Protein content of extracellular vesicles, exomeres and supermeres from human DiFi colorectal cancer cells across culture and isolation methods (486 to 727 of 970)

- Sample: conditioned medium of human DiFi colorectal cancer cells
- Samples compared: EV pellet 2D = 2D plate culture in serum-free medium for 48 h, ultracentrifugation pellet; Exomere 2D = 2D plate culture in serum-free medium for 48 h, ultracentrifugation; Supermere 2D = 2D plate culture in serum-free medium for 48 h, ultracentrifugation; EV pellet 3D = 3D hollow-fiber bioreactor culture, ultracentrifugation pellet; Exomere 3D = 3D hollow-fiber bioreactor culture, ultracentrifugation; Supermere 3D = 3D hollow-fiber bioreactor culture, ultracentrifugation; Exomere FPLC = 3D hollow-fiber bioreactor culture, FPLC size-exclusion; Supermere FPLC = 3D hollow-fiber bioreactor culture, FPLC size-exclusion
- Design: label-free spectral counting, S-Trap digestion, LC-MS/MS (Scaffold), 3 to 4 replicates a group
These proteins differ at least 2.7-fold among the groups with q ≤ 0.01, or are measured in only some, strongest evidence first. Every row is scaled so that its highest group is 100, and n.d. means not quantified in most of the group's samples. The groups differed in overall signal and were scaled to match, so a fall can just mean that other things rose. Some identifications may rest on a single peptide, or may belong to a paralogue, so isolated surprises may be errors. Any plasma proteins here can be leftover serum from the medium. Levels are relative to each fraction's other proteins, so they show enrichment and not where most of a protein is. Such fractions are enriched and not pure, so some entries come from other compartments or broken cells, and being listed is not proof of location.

gene	description	EV pellet 2D	Exomere 2D	Supermere 2D	EV pellet 3D	Exomere 3D	Supermere 3D	Exomere FPLC	Supermere FPLC
TUBA4A	Tubulin alpha-4A chain	88	53	29	100	49	46	99	21
HNRNPL	Heterogeneous nuclear ribonucleoprotein L	100	56	77	48	n.d.	n.d.	12	16
TSNAX	Translin-associated protein X	n.d.	69	15	13	100	25	17	35
EXT1	Exostosin-1	8	100	87	n.d.	39	11	12	18
MSH2	DNA mismatch repair protein Msh2	100	22	n.d.	38	9	n.d.	n.d.	n.d.
PGM2	Phosphopentomutase	n.d.	12	47	9	25	100	n.d.	86
TUBG1	Tubulin gamma-1 chain	100	7	n.d.	22	n.d.	n.d.	n.d.	n.d.
AP2A1	AP-2 complex subunit alpha-1	100	76	32	65	n.d.	n.d.	11	n.d.
CD44	CD44 antigen	90	17	22	25	14	62	100	27
DCTN1	Dynactin subunit 1	37	20	30	41	30	15	100	7
PSAT1	Phosphoserine aminotransferase	n.d.	30	64	33	55	73	9	100
RAN	GTP-binding nuclear protein Ran	65	41	25	60	49	16	100	17
CNOT1	CCR4-NOT transcription complex subunit 1	100	80	23	38	n.d.	n.d.	13	n.d.
TUBB	Tubulin beta chain	96	48	24	97	49	38	100	15
YES1	Tyrosine-protein kinase Yes	100	4	n.d.	23	n.d.	n.d.	n.d.	n.d.
JUP	Junction plakoglobin	94	39	34	100	45	27	59	15
CS	Citrate synthase, mitochondrial	32	17	19	21	53	71	n.d.	100
S100A11	Protein S100-A11	20	11	23	28	12	33	31	100
HLA-A	HLA class I histocompatibility antigen, A alpha chain	100	41	31	30	9	25	20	29
RPL5	Large ribosomal subunit protein uL18	100	16	10	95	21	n.d.	65	n.d.
ARF4	ADP-ribosylation factor 4	87	n.d.	n.d.	100	41	16	98	24
SEC31A	Protein transport protein Sec31A	39	53	26	100	51	8	37	n.d.
NHLRC3	NHL repeat-containing protein 3	9	51	100	n.d.	n.d.	39	n.d.	55
DNAJA2	DnaJ homolog subfamily A member 2	100	52	20	11	n.d.	n.d.	11	n.d.
PA2G4	Proliferation-associated protein 2G4	49	53	100	67	59	40	46	12
PPIA	Peptidyl-prolyl cis-trans isomerase A	33	25	47	27	23	64	37	100
LTBP1	Latent-transforming growth factor beta-binding protein 1	9	67	100	n.d.	n.d.	55	84	n.d.
ARHGAP1	Rho GTPase-activating protein 1	84	35	100	8	n.d.	19	n.d.	53
USP14	Ubiquitin carboxyl-terminal hydrolase 14	57	64	100	78	47	34	63	15
SRPX2	Sushi repeat-containing protein SRPX2	91	70	100	10	n.d.	11	29	n.d.
EEF1D	Elongation factor 1-delta	100	55	87	78	61	41	40	15
IAH1	Isoamyl acetate-hydrolyzing esterase 1 homolog	n.d.	14	32	20	31	73	10	100
FARSA	Phenylalanine--tRNA ligase alpha subunit	100	30	n.d.	53	5	n.d.	17	5
GCN1	Stalled ribosome sensor GCN1	55	11	n.d.	100	29	n.d.	53	n.d.
PCYT2	Ethanolamine-phosphate cytidylyltransferase	100	33	21	67	19	19	33	9
PPP2R2A	Serine/threonine-protein phosphatase 2A 55 kDa regulatory subunit B alpha isoform	100	59	14	47	37	20	46	13
CAPZB	F-actin-capping protein subunit beta	14	33	47	34	50	79	38	100
DHX15	ATP-dependent RNA helicase DHX15	100	54	30	44	17	n.d.	19	n.d.
PTPN11	Tyrosine-protein phosphatase non-receptor type 11	29	8	68	16	18	46	n.d.	100
HDGF	Hepatoma-derived growth factor	n.d.	14	37	26	27	65	24	100
ACOX1	Peroxisomal acyl-coenzyme A oxidase 1	n.d.	n.d.	n.d.	14	100	8	n.d.	36
H2AC6	Histone H2A type 1-C	47	52	n.d.	38	50	n.d.	100	19
EML4	Echinoderm microtubule-associated protein-like 4	78	100	89	61	66	10	13	17
YWHAQ	14-3-3 protein theta	30	33	52	41	40	93	24	100
ISOC2	Isochorismatase domain-containing protein 2	n.d.	n.d.	9	15	27	64	n.d.	100
GAS6	Growth arrest-specific protein 6	25	80	100	3	n.d.	7	n.d.	7
CD9	CD9 antigen	100	21	n.d.	46	13	n.d.	64	n.d.
KTN1	Kinectin	n.d.	n.d.	15	9	5	38	100	n.d.
CANX	Calnexin	n.d.	n.d.	13	n.d.	n.d.	69	n.d.	100
TRMT6	tRNA (adenine(58)-N(1))-methyltransferase non-catalytic subunit TRM6	100	24	n.d.	28	60	n.d.	14	n.d.
PSMB2	Proteasome subunit beta type-2	23	47	n.d.	34	100	11	83	17
PSMB7	Proteasome subunit beta type-7	17	44	n.d.	27	100	5	71	13
GARS1	Glycine--tRNA ligase	100	84	53	66	42	27	76	14
XRCC5	X-ray repair cross-complementing protein 5	80	88	53	49	100	36	96	20
ECI1	Enoyl-CoA delta isomerase 1, mitochondrial	n.d.	n.d.	8	19	33	72	n.d.	100
RAP1B	Ras-related protein Rap-1b	100	6	n.d.	6	n.d.	n.d.	17	n.d.
MCM4	DNA replication licensing factor MCM4	100	38	11	19	n.d.	n.d.	n.d.	n.d.
GPC1	Glypican-1	14	15	16	6	7	36	100	11
PLAUR	Urokinase plasminogen activator surface receptor	100	30	40	6	n.d.	27	n.d.	54
PRPF8	Pre-mRNA-processing-splicing factor 8	100	98	10	64	26	n.d.	40	n.d.
PDCD6IP	Programmed cell death 6-interacting protein	100	29	25	42	20	16	55	10
HADH	Hydroxyacyl-coenzyme A dehydrogenase, mitochondrial	60	36	60	41	32	100	17	86
RBBP7	Histone-binding protein RBBP7	100	79	79	62	49	51	26	50
GSTO1	Glutathione S-transferase omega-1	12	10	43	14	29	45	n.d.	100
PPP2CA	Serine/threonine-protein phosphatase 2A catalytic subunit alpha isoform	100	33	11	27	31	21	30	25
DRG1	Developmentally-regulated GTP-binding protein 1	61	34	100	32	20	10	22	13
TRRAP	Transformation/transcription domain-associated protein	100	7	n.d.	n.d.	n.d.	n.d.	n.d.	n.d.
MTREX	Exosome RNA helicase MTR4	88	100	33	19	10	n.d.	n.d.	n.d.
QDPR	Dihydropteridine reductase	32	n.d.	15	n.d.	n.d.	51	n.d.	100
HNRNPK	Heterogeneous nuclear ribonucleoprotein K	100	74	77	86	20	40	42	17
DARS1	Aspartate--tRNA ligase, cytoplasmic	100	67	17	68	40	n.d.	49	n.d.
FABP5	Fatty acid-binding protein 5	13	n.d.	41	22	n.d.	50	n.d.	100
EPB41L1	Band 4.1-like protein 1	100	6	n.d.	n.d.	n.d.	n.d.	n.d.	n.d.
TARS1	Threonine--tRNA ligase 1, cytoplasmic	65	100	72	67	85	52	93	26
USO1	General vesicular transport factor p115	20	45	51	100	57	10	31	n.d.
NOP56	Nucleolar protein 56	100	41	n.d.	11	n.d.	n.d.	n.d.	n.d.
CTSV	Cathepsin L2	n.d.	31	100	9	20	29	14	13
PYGB	Glycogen phosphorylase, brain form	40	51	31	84	63	30	100	21
NPM1	Nucleophosmin	19	94	97	49	79	100	91	72
GART	Trifunctional purine biosynthetic protein adenosine-3	94	82	24	100	64	7	60	n.d.
TSPAN8	Tetraspanin-8	100	16	n.d.	49	24	n.d.	63	n.d.
RPS4X	Small ribosomal subunit protein eS4, X isoform	100	20	n.d.	91	23	n.d.	59	n.d.
IPO4	Importin-4	51	33	14	100	48	19	45	n.d.
L1CAM	Neural cell adhesion molecule L1	n.d.	n.d.	n.d.	n.d.	37	55	100	14
WARS1	Tryptophan--tRNA ligase, cytoplasmic	20	51	52	93	77	72	100	22
VPS13C	Intermembrane lipid transfer protein VPS13C	n.d.	100	n.d.	9	33	n.d.	8	n.d.
UGGT1	UDP-glucose:glycoprotein glucosyltransferase 1	n.d.	25	14	21	100	65	29	81
RPS8	Small ribosomal subunit protein eS8	85	n.d.	n.d.	100	15	n.d.	96	n.d.
RPS7	Small ribosomal subunit protein eS7	54	24	16	100	63	23	87	n.d.
EZR	Ezrin	36	14	47	38	73	100	27	78
HSPA8	Heat shock cognate 71 kDa protein	45	53	76	23	38	66	45	100
ARRDC1	Arrestin domain-containing protein 1	100	18	n.d.	15	n.d.	n.d.	7	n.d.
QSOX1	Sulfhydryl oxidase 1	22	54	100	28	42	58	26	59
SPINT1	Kunitz-type protease inhibitor 1	23	29	61	32	40	81	13	100
LRP4	Low-density lipoprotein receptor-related protein 4	n.d.	n.d.	n.d.	7	100	9	48	n.d.
GMPR2	GMP reductase 2	16	54	41	27	100	15	15	47
IDH1	Isocitrate dehydrogenase [NADP] cytoplasmic	13	20	35	37	66	85	31	100
RPL22	Large ribosomal subunit protein eL22	51	41	33	67	48	29	100	18
PKM	Pyruvate kinase PKM	100	72	51	73	39	34	58	9
RPL10	Large ribosomal subunit protein uL16	100	15	n.d.	89	16	n.d.	73	n.d.
CD46	Membrane cofactor protein	37	16	45	18	14	78	24	100
HNRNPC	Heterogeneous nuclear ribonucleoproteins C1/C2	15	52	68	44	72	63	100	15
AP2M1	AP-2 complex subunit mu	96	100	28	48	n.d.	n.d.	12	n.d.
SEC24C	Protein transport protein Sec24C	28	100	55	61	61	14	24	19
COPG2	Coatomer subunit gamma-2	100	50	20	51	14	n.d.	51	n.d.
BLVRB	Flavin reductase (NADPH)	9	n.d.	15	n.d.	n.d.	50	n.d.	100
NUDT21	Cleavage and polyadenylation specificity factor subunit 5	10	76	100	17	19	38	n.d.	32
SEPTIN9	Septin-9	97	97	54	81	61	14	100	n.d.
PKP3	Plakophilin-3	100	6	n.d.	13	n.d.	n.d.	n.d.	n.d.
TUBA1C	Tubulin alpha-1C chain	91	53	34	100	53	53	100	27
ILF2	Interleukin enhancer-binding factor 2	23	57	100	55	100	93	81	100
LGALS3	Galectin-3	51	23	38	31	37	60	100	50
CGN	Cingulin	n.d.	n.d.	8	n.d.	2	32	100	n.d.
TNPO3	Transportin-3	61	100	54	86	35	8	38	n.d.
OPLAH	5-oxoprolinase	12	98	11	100	23	n.d.	59	n.d.
RPL10A	Large ribosomal subunit protein uL1	100	53	87	76	45	39	64	20
LANCL2	LanC-like protein 2	100	58	40	68	55	27	68	29
PCNA	Proliferating cell nuclear antigen	85	100	83	76	44	22	23	12
GALE	UDP-glucose 4-epimerase	100	25	22	59	19	10	46	n.d.
MELTF	Melanotransferrin	100	19	31	14	8	34	7	41
MARS1	Methionine--tRNA ligase, cytoplasmic	100	60	n.d.	92	15	n.d.	38	n.d.
VARS1	Valine--tRNA ligase	100	53	17	70	38	n.d.	53	n.d.
CTSB	Cathepsin B	n.d.	23	56	13	67	100	53	81
SSBP1	Single-stranded DNA-binding protein, mitochondrial	n.d.	11	16	17	63	92	23	100
TMEM132A	Transmembrane protein 132A	n.d.	7	18	n.d.	66	42	100	8
CSNK2A1	Casein kinase II subunit alpha	71	17	n.d.	50	28	14	100	n.d.
ARF3	ADP-ribosylation factor 3	73	27	13	94	46	35	100	27
EIF2S3	Eukaryotic translation initiation factor 2 subunit 3	100	95	62	58	22	n.d.	32	n.d.
TXNRD2	Thioredoxin reductase 2, mitochondrial	n.d.	17	22	8	79	57	n.d.	100
PGD	6-phosphogluconate dehydrogenase, decarboxylating	27	89	100	64	71	63	73	34
CCT8	T-complex protein 1 subunit theta	75	68	70	100	36	37	64	10
IARS1	Isoleucine--tRNA ligase, cytoplasmic	100	66	22	72	21	n.d.	42	n.d.
FKBP4	Peptidyl-prolyl cis-trans isomerase FKBP4	24	35	76	66	32	33	100	28
CANT1	Soluble calcium-activated nucleotidase 1	18	47	100	n.d.	n.d.	11	n.d.	29
API5	Apoptosis inhibitor 5	8	13	78	56	52	100	66	88
FDPS	Farnesyl pyrophosphate synthase	16	39	100	69	78	100	92	79
PRDX2	Peroxiredoxin-2	41	39	63	24	51	88	55	100
ASL	Argininosuccinate lyase	n.d.	49	62	55	88	86	18	100
CAPNS1	Calpain small subunit 1	24	39	65	64	78	100	19	84
ERP44	Endoplasmic reticulum resident protein 44	26	60	72	58	61	82	88	100
RPS14	Small ribosomal subunit protein uS11	93	45	27	100	25	n.d.	14	n.d.
NAA15	N-alpha-acetyltransferase 15, NatA auxiliary subunit	100	39	10	32	54	n.d.	22	n.d.
TLN1	Talin-1	45	100	74	51	51	30	18	12
FKBP1A	Peptidyl-prolyl cis-trans isomerase FKBP1A	18	n.d.	13	n.d.	n.d.	17	n.d.	100
SOD1	Superoxide dismutase [Cu-Zn]	n.d.	n.d.	52	9	n.d.	73	n.d.	100
PTK7	Inactive tyrosine-protein kinase 7	n.d.	n.d.	16	27	37	100	72	55
GALNT2	Polypeptide N-acetylgalactosaminyltransferase 2	43	26	100	n.d.	16	71	28	90
HNRNPA2B1	Heterogeneous nuclear ribonucleoproteins A2/B1	12	n.d.	79	100	n.d.	13	14	72
SLC2A1	Solute carrier family 2, facilitated glucose transporter member 1	100	13	n.d.	55	13	n.d.	83	n.d.
UBA1	Ubiquitin-like modifier-activating enzyme 1	97	100	84	51	81	94	28	94
ANXA4	Annexin A4	100	n.d.	8	63	n.d.	n.d.	n.d.	n.d.
PRPS2	Ribose-phosphate pyrophosphokinase 2	100	59	38	95	42	12	59	11
RPL7A	Large ribosomal subunit protein eL8	88	8	n.d.	100	n.d.	n.d.	42	n.d.
CNDP2	Cytosolic non-specific dipeptidase	30	26	42	39	51	73	36	100
PAICS	Bifunctional phosphoribosylaminoimidazole carboxylase/phosphoribosylaminoimidazole succinocarboxamide synthetase	30	77	35	37	93	41	100	25
TUBB3	Tubulin beta-3 chain	83	47	n.d.	85	49	33	100	n.d.
PSME2	Proteasome activator complex subunit 2	22	32	70	55	57	100	30	86
CRIM1	Cysteine-rich motor neuron 1 protein	n.d.	n.d.	13	n.d.	13	19	100	n.d.
RTCB	RNA-splicing ligase RtcB homolog	100	47	24	56	n.d.	n.d.	9	n.d.
HMGCS1	Hydroxymethylglutaryl-CoA synthase, cytoplasmic	32	58	70	39	98	86	12	100
YWHAG	14-3-3 protein gamma	29	32	55	47	47	93	37	100
TAGLN2	Transgelin-2	47	23	46	32	n.d.	70	n.d.	100
RPS6KA3	Ribosomal protein S6 kinase alpha-3	100	n.d.	n.d.	76	12	n.d.	14	n.d.
RHOA	Transforming protein RhoA	100	32	20	74	38	41	66	24
PDS5B	Sister chromatid cohesion protein PDS5 homolog B	100	14	n.d.	17	n.d.	n.d.	n.d.	n.d.
FUCA2	Plasma alpha-L-fucosidase	19	48	67	n.d.	56	65	n.d.	100
DIS3	Exosome complex exonuclease RRP44	100	26	n.d.	9	n.d.	n.d.	n.d.	n.d.
BMP4	Bone morphogenetic protein 4	100	59	12	n.d.	n.d.	n.d.	n.d.	n.d.
CAPN5	Calpain-5	100	n.d.	n.d.	22	n.d.	n.d.	6	n.d.
EIF4A3	Eukaryotic initiation factor 4A-III	100	51	16	50	26	n.d.	39	n.d.
TUBA1B	Tubulin alpha-1B chain	91	51	32	100	48	49	94	21
EFTUD2	116 kDa U5 small nuclear ribonucleoprotein component	46	100	27	30	16	n.d.	15	n.d.
HGD	Homogentisate 1,2-dioxygenase	n.d.	n.d.	n.d.	n.d.	100	9	n.d.	33
XPNPEP1	Xaa-Pro aminopeptidase 1	29	40	38	17	100	70	n.d.	93
HARS1	Histidine--tRNA ligase, cytoplasmic	n.d.	42	61	11	61	97	100	50
JAG1	Protein jagged-1	17	38	57	12	41	58	100	18
EIF4A2	Eukaryotic initiation factor 4A-II	68	31	27	100	52	26	94	26
MAN2A1	Alpha-mannosidase 2	n.d.	16	14	n.d.	74	53	n.d.	100
TFG	Protein TFG	n.d.	18	32	17	32	57	n.d.	100
DDB1	DNA damage-binding protein 1	30	97	63	45	100	82	46	81
ECPAS	Proteasome adapter and scaffold protein ECM29	88	100	20	97	24	n.d.	24	n.d.
MCM6	DNA replication licensing factor MCM6	100	96	47	14	n.d.	n.d.	n.d.	n.d.
PLOD3	Multifunctional procollagen lysine hydroxylase and glycosyltransferase LH3	26	78	57	48	92	49	100	52
SORL1	Sortilin-related receptor	n.d.	26	12	n.d.	96	n.d.	100	n.d.
SERPINB5	Serpin B5	17	34	74	100	67	54	58	30
PCCA	Propionyl-CoA carboxylase alpha chain, mitochondrial	n.d.	7	n.d.	54	100	n.d.	76	n.d.
PFAS	Phosphoribosylformylglycinamidine synthase	12	54	24	24	100	73	6	53
SHMT2	Serine hydroxymethyltransferase, mitochondrial	100	68	30	75	16	n.d.	46	n.d.
LMAN2	Vesicular integral-membrane protein VIP36	n.d.	13	100	n.d.	n.d.	54	n.d.	96
PTMA	Prothymosin alpha	n.d.	n.d.	23	12	n.d.	20	n.d.	100
MYO1D	Unconventional myosin-Id	100	n.d.	n.d.	6	n.d.	n.d.	n.d.	n.d.
CD81	CD81 antigen	100	13	n.d.	36	15	n.d.	36	n.d.
SERINC5	Serine incorporator 5	100	8	n.d.	14	n.d.	n.d.	20	n.d.
HEPH	Hephaestin	45	59	34	24	100	95	17	88
HYOU1	Hypoxia up-regulated protein 1	100	50	n.d.	52	15	39	28	72
AGMAT	Guanidino acid hydrolase, mitochondrial	n.d.	13	n.d.	20	100	16	n.d.	52
ERBB2	Receptor tyrosine-protein kinase erbB-2	100	8	20	25	9	28	n.d.	23
MCM7	DNA replication licensing factor MCM7	100	9	n.d.	17	n.d.	n.d.	n.d.	n.d.
CADM4	Cell adhesion molecule 4	n.d.	n.d.	21	n.d.	n.d.	55	n.d.	100
ENGASE	Cytosolic endo-beta-N-acetylglucosaminidase	100	52	38	15	n.d.	n.d.	n.d.	n.d.
AARS1	Alanine--tRNA ligase, cytoplasmic	63	73	25	100	45	14	21	n.d.
CAPG	Macrophage-capping protein	n.d.	n.d.	59	24	10	77	n.d.	100
PRDX1	Peroxiredoxin-1	29	39	63	35	63	93	81	100
NAP1L4	Nucleosome assembly protein 1-like 4	39	88	100	49	36	19	n.d.	n.d.
RBBP4	Histone-binding protein RBBP4	72	78	99	59	75	97	33	100
RAB1A	Ras-related protein Rab-1A	100	25	28	64	28	22	37	20
PAM	Peptidyl-glycine alpha-amidating monooxygenase	n.d.	n.d.	44	n.d.	15	72	n.d.	100
TSPAN6	Tetraspanin-6	100	29	n.d.	39	17	n.d.	53	n.d.
TNPO1	Transportin-1	76	89	22	100	29	n.d.	34	n.d.
SDCBP2	Syntenin-2	100	8	n.d.	30	n.d.	n.d.	11	n.d.
ATP6V1B2	V-type proton ATPase subunit B, brain isoform	16	53	6	100	n.d.	n.d.	36	n.d.
WDR77	Methylosome protein WDR77	82	100	20	50	68	n.d.	32	n.d.
CTPS1	CTP synthase 1	100	41	16	76	11	n.d.	45	n.d.
ATIC	Bifunctional purine biosynthesis protein ATIC	100	73	45	56	89	88	25	55
XPO7	Exportin-7	100	29	n.d.	44	11	n.d.	21	n.d.
NUP160	Nuclear pore complex protein Nup160	100	8	n.d.	n.d.	n.d.	n.d.	n.d.	n.d.
RPA1	Replication protein A 70 kDa DNA-binding subunit	70	100	89	65	18	n.d.	30	n.d.
ARPC2	Actin-related protein 2/3 complex subunit 2	47	96	72	25	100	32	31	42
TCN1	Transcobalamin-1	n.d.	27	60	23	26	70	n.d.	100
TNFRSF21	Tumor necrosis factor receptor superfamily member 21	n.d.	n.d.	19	18	17	67	100	46
HNRNPA1	Heterogeneous nuclear ribonucleoprotein A1	18	10	72	30	n.d.	59	n.d.	100
TPP1	Tripeptidyl-peptidase 1	20	68	100	69	97	97	42	93
HDAC1	Histone deacetylase 1	100	65	19	39	23	n.d.	n.d.	n.d.
FLNA	Filamin-A	28	59	61	46	58	78	100	60
LAP3	Cytosol aminopeptidase	48	42	34	57	100	59	33	75
GBE1	1,4-alpha-glucan-branching enzyme	n.d.	n.d.	30	n.d.	18	46	n.d.	100
MFGE8	Lactadherin	100	n.d.	n.d.	97	8	n.d.	28	n.d.
ALDH16A1	Aldehyde dehydrogenase family 16 member A1	100	60	n.d.	73	18	n.d.	62	n.d.
AKR1A1	Aldo-keto reductase family 1 member A1	12	n.d.	26	n.d.	n.d.	56	n.d.	100
FLII	Protein flightless-1 homolog	100	38	14	50	32	n.d.	26	n.d.
GNS	N-acetylglucosamine-6-sulfatase	n.d.	9	29	16	44	86	n.d.	100
PSME3	Proteasome activator complex subunit 3	65	38	19	36	100	51	41	36
PPIB	Peptidyl-prolyl cis-trans isomerase B	n.d.	26	93	44	91	61	57	100
CEACAM1	Cell adhesion molecule CEACAM1	40	23	28	39	78	78	84	100
TUBA1A	Tubulin alpha-1A chain	87	49	32	100	49	48	94	20
PPT1	Palmitoyl-protein thioesterase 1	24	30	100	n.d.	n.d.	18	n.d.	9
MAN2C1	Alpha-mannosidase 2C1	n.d.	45	n.d.	35	100	n.d.	10	n.d.
MET	Hepatocyte growth factor receptor	50	66	100	21	46	77	27	63
CKAP5	Cytoskeleton-associated protein 5	20	39	100	24	16	n.d.	13	9
LYN	Tyrosine-protein kinase Lyn	100	n.d.	n.d.	13	n.d.	n.d.	n.d.	n.d.
NSFL1C	NSFL1 cofactor p47	n.d.	100	42	n.d.	10	n.d.	n.d.	22
FOCAD	Focadhesin	15	100	n.d.	26	10	n.d.	n.d.	n.d.